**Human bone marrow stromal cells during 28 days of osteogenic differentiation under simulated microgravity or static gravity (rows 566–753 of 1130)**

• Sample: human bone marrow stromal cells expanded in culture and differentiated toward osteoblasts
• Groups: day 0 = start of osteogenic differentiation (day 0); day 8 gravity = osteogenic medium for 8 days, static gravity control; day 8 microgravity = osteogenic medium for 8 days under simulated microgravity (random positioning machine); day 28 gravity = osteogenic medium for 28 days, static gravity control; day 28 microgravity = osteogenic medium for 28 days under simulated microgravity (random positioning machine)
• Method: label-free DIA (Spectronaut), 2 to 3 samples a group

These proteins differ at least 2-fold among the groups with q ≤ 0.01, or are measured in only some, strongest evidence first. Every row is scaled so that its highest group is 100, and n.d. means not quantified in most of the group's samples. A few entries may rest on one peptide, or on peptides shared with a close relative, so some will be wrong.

symbol	description	day 0	day 8 gravity	day 8 microgravity	day 28 gravity	day 28 microgravity
C1GALT1	Glycoprotein-N-acetylgalactosamine 3-beta-galactosyltransferase 1	100	38	31	43	24
TJP1	Tight junction protein 1	85	41	32	100	83
SNRNP200	U5 small nuclear ribonucleoprotein 200 kDa helicase	100	45	36	48	53
ZFYVE1	Zinc finger FYVE domain-containing protein 1	100	24	n.d.	73	51
TLE3	Transducin-like enhancer protein 3	100	22	34	41	18
GSTM3	Glutathione S-transferase Mu 3	35	100	87	83	86
PLIN2	Perilipin-2	26	43	n.d.	100	86
NNT	NAD(P) transhydrogenase, mitochondrial	45	39	28	100	62
ADAM9	Disintegrin and metalloproteinase domain-containing protein 9	100	54	36	32	23
ITGB3	Integrin beta-3	100	28	75	22	n.d.
EPS8	Epidermal growth factor receptor kinase substrate 8	33	62	68	100	96
CORO2B	Coronin-2B	27	43	51	57	100
CTPS1	CTP synthase 1	34	86	100	49	72
ARVCF	Splicing regulator ARVCF	66	57	24	93	100
UAP1L1	UDP-N-acetylhexosamine pyrophosphorylase-like protein 1	41	43	50	83	100
CTSZ	Cathepsin Z	40	100	91	38	61
SMURF2	E3 ubiquitin-protein ligase SMURF2	100	50	60	27	40
NFKB2	Nuclear factor NF-kappa-B p100 subunit	41	97	100	40	56
SPRYD7	SPRY domain-containing protein 7	100	19	30	68	44
UBE2O	(E3-independent) E2 ubiquitin-conjugating enzyme	100	24	21	50	35
LACC1	Purine nucleoside phosphorylase LACC1	74	91	100	27	29
TAP2	Antigen peptide transporter 2	100	22	n.d.	41	23
CTSC	Dipeptidyl peptidase 1	23	100	69	31	86
UBLCP1	Ubiquitin-like domain-containing CTD phosphatase 1	38	55	100	42	68
SEC16A	Protein transport protein Sec16A	100	63	33	83	84
RSPO3	R-spondin-3	n.d.	53	26	100	86
CPPED1	Serine/threonine-protein phosphatase CPPED1	34	100	96	84	80
NT5DC2	5'-nucleotidase domain-containing protein 2	100	31	64	39	46
CDH11	Cadherin-11	31	53	56	100	84
PLPP3	Phospholipid phosphatase 3	100	65	31	97	62
DPP7	Dipeptidyl peptidase 2	35	84	69	100	92
NPM1	Nucleophosmin	100	70	93	21	42
SYNJ2	Synaptojanin-2	84	97	100	24	34
TNFAIP2	Tumor necrosis factor alpha-induced protein 2	22	95	100	49	44
WTAP	Pre-mRNA-splicing regulator WTAP	100	69	62	28	45
RASA1	Ras GTPase-activating protein 1	100	38	41	46	40
TLN2	Talin-2	81	78	39	88	100
NT5E	5'-nucleotidase	100	45	62	31	42
ENPP4	Bis(5'-adenosyl)-triphosphatase ENPP4	42	27	32	100	66
PXDN	Peroxidasin homolog	63	54	41	81	100
MCCC1	Methylcrotonoyl-CoA carboxylase subunit alpha, mitochondrial	36	87	99	90	100
FRYL	Protein furry homolog-like	100	27	27	67	38
SLC17A5	Sialin	86	36	30	100	82
PIP4P1	Type 1 phosphatidylinositol 4,5-bisphosphate 4-phosphatase	100	29	30	51	40
NUDT4	Diphosphoinositol polyphosphate phosphohydrolase 2	37	89	60	100	69
EI24	Etoposide-induced protein 2.4 homolog	82	71	31	100	65
WDR36	WD repeat-containing protein 36	100	40	66	37	31
MTR	Methionine synthase	32	71	63	92	100
NUCB2	Nucleobindin-2	100	27	53	46	40
FHL2	Four and a half LIM domains protein 2	40	100	93	51	64
RRP1	Ribosomal RNA processing protein 1 homolog A	97	52	100	48	19
SYVN1	E3 ubiquitin-protein ligase synoviolin	100	23	32	44	43
ANXA8/ANXA8L1	Annexin A8	n.d.	49	49	21	100
SCRN1	Secernin-1	34	73	79	72	100
PLOD1	Procollagen-lysine,2-oxoglutarate 5-dioxygenase 1	100	58	46	40	40
QSOX2	Sulfhydryl oxidase 2	100	33	25	37	21
CKAP5	Cytoskeleton-associated protein 5	100	50	32	76	55
LIMCH1	LIM and calponin homology domains-containing protein 1	36	62	71	100	93
TRAFD1	TRAF-type zinc finger domain-containing protein 1	31	59	100	71	97
LOXL1	Lysyl oxidase homolog 1	40	36	33	55	100
PARD3B	Partitioning defective 3 homolog B	34	47	36	100	90
HFE	Hereditary hemochromatosis protein	88	27	n.d.	100	40
DPYSL2	Dihydropyrimidinase-related protein 2	27	100	76	64	96
ANO6	Anoctamin-6	89	58	25	100	57
B3GLCT	Beta-1,3-glucosyltransferase	43	48	35	73	100
PRKAA1	5'-AMP-activated protein kinase catalytic subunit alpha-1	44	89	94	100	95
MAN2A2	Alpha-mannosidase 2x	99	51	28	100	75
MPHOSPH8	M-phase phosphoprotein 8	100	26	29	51	22
FZD7	Frizzled-7	87	63	29	84	100
HDHD3	Haloacid dehalogenase-like hydrolase domain-containing protein 3	24	45	59	78	100
GLT8D1	Glycosyltransferase 8 domain-containing protein 1	100	41	56	34	42
UAP1	UDP-N-acetylhexosamine pyrophosphorylase	100	81	75	42	41
POFUT2	GDP-fucose protein O-fucosyltransferase 2	100	69	80	59	35
TAB2	TGF-beta-activated kinase 1 and MAP3K7-binding protein 2	34	95	100	72	90
TTC39C	Tetratricopeptide repeat protein 39C	22	72	100	52	71
MTREX	Exosome RNA helicase MTR4	100	48	45	37	37
NDUFAF7	Protein arginine methyltransferase NDUFAF7, mitochondrial	29	38	100	49	51
LDLR	Low-density lipoprotein receptor	100	22	29	44	49
CSTB	Cystatin-B	32	60	60	100	73
WASF3	Actin-binding protein WASF3	33	66	73	100	85
APBB2	Amyloid beta precursor protein binding family B member 2	28	46	38	100	90
WDR3	WD repeat-containing protein 3	100	37	42	22	24
LMF2	Lipase maturation factor 2	100	69	31	65	45
FER	Tyrosine-protein kinase Fer	35	82	86	89	100
DSP	Desmoplakin	52	68	39	98	100
KCTD21/KCTD1	BTB/POZ domain-containing protein KCTD21	28	58	49	76	100
CCDC127	Coiled-coil domain-containing protein 127	22	n.d.	n.d.	98	100
SLC12A9	Solute carrier family 12 member 9	100	51	n.d.	58	30
RBM10	RNA-binding protein 10	100	45	31	37	34
SNTB1	Beta-1-syntrophin	39	65	71	66	100
SIPA1L1	Signal-induced proliferation-associated 1-like protein 1	100	35	40	35	36
LNPEP	Leucyl-cystinyl aminopeptidase	100	69	37	86	68
SCAMP2	Secretory carrier-associated membrane protein 2	58	72	26	100	57
NAXE	NAD(P)H-hydrate epimerase	31	81	76	100	92
DCPS	m7GpppX diphosphatase	100	32	40	35	37
SFT2D2	Vesicle transport protein SFT2B	48	92	29	100	66
SCAMP3	Secretory carrier-associated membrane protein 3	100	39	44	45	24
LPCAT3	Lysophospholipid acyltransferase 5	74	57	33	100	57
HECTD1	E3 ubiquitin-protein ligase HECTD1	82	92	42	96	100
RBM34	RNA-binding protein 34	100	n.d.	87	28	36
MTSS1	Protein MTSS 1	n.d.	28	n.d.	100	72
CBS	Cystathionine beta-synthase	100	42	26	n.d.	n.d.
CD44	CD44 antigen	100	41	60	33	31
TMLHE	Trimethyllysine dioxygenase, mitochondrial	28	62	72	61	100
HDHD2	Haloacid dehalogenase-like hydrolase domain-containing protein 2	33	62	57	97	100
GRHPR	Glyoxylate reductase/hydroxypyruvate reductase	43	96	100	94	100
CEMIP	Cell migration-inducing and hyaluronan-binding protein	54	100	73	39	66
C1GALT1C1	C1GALT1-specific chaperone 1	100	35	43	42	40
NAGA	Alpha-N-acetylgalactosaminidase	35	62	65	83	100
COL16A1	Collagen alpha-1(XVI) chain	28	65	40	71	100
DDX47	Probable ATP-dependent RNA helicase DDX47	100	37	40	32	30
CD63	CD63 antigen	100	28	33	43	27
PAWR	PRKC apoptosis WT1 regulator protein	27	100	68	45	74
AARS1	Alanine--tRNA ligase, cytoplasmic	100	48	47	41	45
MYLK	Myosin light chain kinase, smooth muscle	53	63	41	100	97
LRRC59	Leucine-rich repeat-containing protein 59	95	100	85	59	40
GSN	Gelsolin	38	73	86	94	100
ATP6AP1	V-type proton ATPase subunit S1	100	49	56	56	30
MYADM	Myeloid-associated differentiation marker	81	100	41	96	36
SERINC1	Serine incorporator 1	100	33	n.d.	37	33
RBM3	RNA-binding protein 3	37	27	100	26	74
FAU	Ubiquitin-like FUBI-ribosomal protein eS30 fusion protein	100	28	27	45	53
NEGR1	Neuronal growth regulator 1	27	44	49	100	77
MTA1	Metastasis-associated protein MTA1	100	41	50	44	26
HSPH1	Heat shock protein 105 kDa	100	50	43	67	48
SULF1	Extracellular sulfatase Sulf-1	26	100	95	37	71
ACADM	Medium-chain specific acyl-CoA dehydrogenase, mitochondrial	44	65	62	100	99
U2AF2	Splicing factor U2AF 65 kDa subunit	100	35	51	38	30
DKC1	H/ACA ribonucleoprotein complex subunit DKC1	100	44	42	43	29
RPL3	Large ribosomal subunit protein uL3	100	71	65	45	38
INA	Alpha-internexin	90	39	100	28	26
SNRPE	Small nuclear ribonucleoprotein E	70	29	100	48	68
CFH	Complement factor H	38	60	35	100	70
PDPR	Pyruvate dehydrogenase phosphatase regulatory subunit, mitochondrial	36	54	68	79	100
HNRNPH1	Heterogeneous nuclear ribonucleoprotein H	100	67	62	35	28
MYOF	Myoferlin	100	64	45	82	78
RPN2	Dolichyl-diphosphooligosaccharide--protein glycosyltransferase subunit 2	100	67	67	44	45
AAMDC	Mth938 domain-containing protein	31	59	63	100	94
PPIL3	Peptidyl-prolyl cis-trans isomerase-like 3	36	27	59	59	100
PDK3	[Pyruvate dehydrogenase (acetyl-transferring)] kinase isozyme 3, mitochondrial	n.d.	37	37	77	100
CANX	Calnexin	100	36	43	57	35
SUN2	SUN domain-containing protein 2	100	30	38	43	43
GALNT1	Polypeptide N-acetylgalactosaminyltransferase 1	100	69	36	56	53
CDK6	Cyclin-dependent kinase 6	70	26	24	100	51
GLYR1	Cytokine-like nuclear factor N-PAC	100	51	40	57	38
SVIL	Supervillin	100	42	24	41	31
TSPYL2	Testis-specific Y-encoded-like protein 2	100	63	41	60	66
NLRX1	NLR family member X1	30	54	53	100	84
PTX3	Pentraxin-related protein PTX3	40	67	35	100	65
TPP1	Tripeptidyl-peptidase 1	42	100	83	100	78
BDH2	Dehydrogenase/reductase SDR family member 6	39	80	65	100	90
PDIA4	Protein disulfide-isomerase A4	100	49	47	49	43
EIF4A2	Eukaryotic initiation factor 4A-II	66	96	48	100	49
LRWD1	Leucine-rich repeat and WD repeat-containing protein 1	100	27	37	33	40
GTF2I	General transcription factor II-I	100	47	42	82	74
TRIO	Triple functional domain protein	100	89	36	84	74
MGLL	Monoglyceride lipase	36	41	62	62	100
MPC2	Mitochondrial pyruvate carrier 2	29	n.d.	97	79	100
MT-CO3	Cytochrome c oxidase subunit 3	54	91	33	100	50
CALR	Calreticulin	100	49	40	46	41
TLN1	Talin-1	85	80	40	85	100
IGFBP7	Insulin-like growth factor-binding protein 7	100	54	43	41	50
URB1	Nucleolar pre-ribosomal-associated protein 1	100	33	n.d.	47	46
MED12	Mediator of RNA polymerase II transcription subunit 12	100	28	n.d.	34	38
CTSD	Cathepsin D	35	82	74	88	100
ACOT9	Acyl-coenzyme A thioesterase 9, mitochondrial	38	59	100	65	72
DSE	Dermatan-sulfate epimerase	100	53	n.d.	42	29
ANKRD44	Serine/threonine-protein phosphatase 6 regulatory ankyrin repeat subunit B	38	83	86	79	100
PPM1G	Protein phosphatase 1G	100	44	39	32	45
CLPTM1	Putative lipid scramblase CLPTM1	100	37	30	51	43
MTSS2	Protein MTSS 2	34	99	49	96	100
OSBPL5	Oxysterol-binding protein-related protein 5	37	57	42	100	65
COLGALT1	Procollagen galactosyltransferase 1	100	46	50	57	53
NUP205	Nuclear pore complex protein Nup205	100	40	34	51	49
AXL	Tyrosine-protein kinase receptor UFO	100	37	32	27	46
STT3B	Dolichyl-diphosphooligosaccharide--protein glycosyltransferase subunit STT3B	100	60	33	76	54
ACO1	Cytoplasmic aconitate hydratase	47	73	58	100	98
DPY19L1	Dpy-19 like C-mannosyltransferase 1	100	67	27	73	48
WDR12	Ribosome biogenesis protein WDR12	93	27	51	83	100
STK38L	Serine/threonine-protein kinase 38-like	38	74	100	60	78
GNE	Bifunctional UDP-N-acetylglucosamine 2-epimerase/N-acetylmannosamine kinase	100	60	72	28	40
MAP4K4	Mitogen-activated protein kinase kinase kinase kinase 4	100	28	34	46	49
PTDSS2	Phosphatidylserine synthase 2	100	43	31	81	51
SHMT2	Serine hydroxymethyltransferase, mitochondrial	100	79	88	49	46
ACAA2	3-ketoacyl-CoA thiolase, mitochondrial	47	94	100	66	75
DUSP3	Dual specificity protein phosphatase 3	27	43	45	100	72
GLMP	Glycosylated lysosomal membrane protein	100	29	n.d.	55	n.d.
RFT1	Man(5)GlcNAc(2)-PP-dolichol translocation protein RFT1	100	52	n.d.	63	36